Protein levels in cocoa bean cotyledons of four Theobroma cacao genotypes

Cocoa beans from four cacao genotypes with different genetic backgrounds and flavour profiles (ICS 1, ICS 39, IMC 67 and SCA 6) were freeze-dried, defatted and stripped of polyphenols before their proteins were extracted, digested with trypsin and quantified without labels. Cocoa flavour depends partly on peptides released during fermentation, when proteases break down seed storage proteins such as albumins (the 21 kDa seed protein) and vicilin. Enzymes such as aspartyl proteases, carboxypeptidases, amylases, amine oxidases and alcohol dehydrogenases can therefore shape flavour precursors.

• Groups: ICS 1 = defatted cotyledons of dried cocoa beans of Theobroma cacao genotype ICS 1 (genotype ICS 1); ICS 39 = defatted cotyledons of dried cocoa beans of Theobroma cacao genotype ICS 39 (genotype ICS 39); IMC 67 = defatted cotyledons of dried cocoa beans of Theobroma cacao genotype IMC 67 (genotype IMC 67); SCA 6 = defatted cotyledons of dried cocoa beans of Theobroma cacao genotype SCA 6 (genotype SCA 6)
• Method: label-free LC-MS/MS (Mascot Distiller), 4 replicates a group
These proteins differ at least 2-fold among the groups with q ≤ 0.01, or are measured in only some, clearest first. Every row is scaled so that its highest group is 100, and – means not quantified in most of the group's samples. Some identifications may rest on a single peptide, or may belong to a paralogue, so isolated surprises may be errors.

gene_or_accession	description	ICS 1	ICS 39	IMC 67	SCA 6
Thecc1EG025391t1	Beta-amylase 6	20	58	57	100
Thecc1EG017184t1	Sulfite oxidase	19	100	53	23
Thecc1EG026543t1	Lipoxygenase 1	31	34	100	98
Thecc1EG029392t1	Glutathione S-transferase family protein	15	16	100	30
Thecc1EG030938t1	Cc-nbs-lrr resistance protein	33	96	100	37
Thecc1EG030320t1	Ethylene-forming enzyme	17	100	30	59
Thecc1EG029400t1	N-terminal nucleophile aminohydrolases	100	94	19	–
Thecc1EG038258t1	Molybdenum cofactor sulfurase family protein	44	100	65	21
Thecc1EG042578t1	S-adenosyl-L-methionine-dependent methyltransferases superfamily protein	37	100	39	96
Thecc1EG041496t1	Stress responsive A/B Barrel Domain	62	100	47	37
Thecc1EG026589t1	Eukaryotic aspartyl protease family protein, putative	83	100	36	58
Thecc1EG012662t1	21 kDa seed protein	44	100	41	70
Thecc1EG012673t1	21 kDa seed protein	45	100	41	69
Thecc1EG036433t1	HSP20-like chaperones superfamily protein	89	33	100	77
Thecc1EG038931t1	Xyloglucan endotransglycosylase 6	36	56	46	100
Thecc1EG029926t1	Larreatricin hydroxylase	44	95	100	51
Thecc1EG022506t1	Monodehydroascorbate reductase, seedling isozyme	68	68	100	37
Thecc1EG006471t1	Flavin-dependent monooxygenase 1	60	36	100	47
Thecc1EG025860t2	Uncharacterized protein	57	40	100	32
Thecc1EG020603t2	Primary amine oxidase	71	44	98	100
Thecc1EG021639t1	PEBP (phosphatidylethanolamine-binding protein)	69	100	61	23
Thecc1EG019909t2	Carrot EP3-3 chitinase	58	46	72	100
Thecc1EG037345t1	17.6 kDa class II heat shock protein	94	43	100	47
Thecc1EG036604t1	Secretory laccase	43	100	78	49
Thecc1EG006498t1	Basic chitinase	41	68	100	91
Thecc1EG040975t1	Alpha/beta-Hydrolases superfamily protein	41	61	77	100
Thecc1EG027146t1	HSP20-like chaperones superfamily protein	100	45	91	57
Thecc1EG021820t1	Tau class glutathione transferase GSTU45	100	63	74	49
Thecc1EG047057t1	Cystathionine beta-synthase	99	68	100	49
Thecc1EG008318t1	Aldolase-type TIM barrel family protein	84	100	50	100
Thecc1EG047098t1	Uncharacterized protein	49	51	37	100
Thecc1EG029923t1	Larreatricin hydroxylase	49	100	58	40
Thecc1EG020604t1	Primary amine oxidase	66	30	53	100
Thecc1EG037335t3	Aminopeptidase M1	92	75	100	40
Thecc1EG042584t1	S-adenosyl-L-methionine-dependent methyltransferases superfamily protein	54	100	49	92
Thecc1EG019372t1	Bifunctional inhibitor/lipid-transfer protein/seed storage 2S albumin	65	58	100	28
Thecc1EG030467t1	Phosphofructokinase 2	71	100	70	38
Thecc1EG036938t1	Aldolase-type TIM barrel family protein	100	46	48	39
Thecc1EG034339t1	Dehydrin 2, putative	100	80	70	50
Thecc1EG026193t1	Threonine aldolase 1	100	66	48	63
Thecc1EG021238t1	Multifunctional protein 2	62	61	100	47
Thecc1EG000245t1	Serine carboxypeptidase S28 family protein	41	100	43	47
Thecc1EG006154t1	Glycinamide ribonucleotide	100	69	46	77

Beta-amylase peaks in SCA 6 and is lowest in ICS 1. The aspartyl protease is lower in IMC 67 than in the two ICS genotypes, and the N-terminal nucleophile aminohydrolase was not detected in SCA 6. Many of the varying proteins are stress-related, including small heat shock proteins, glutathione transferases and chitinases. The genotypes may also differ in where and how their trees were grown, which could contribute to the differences.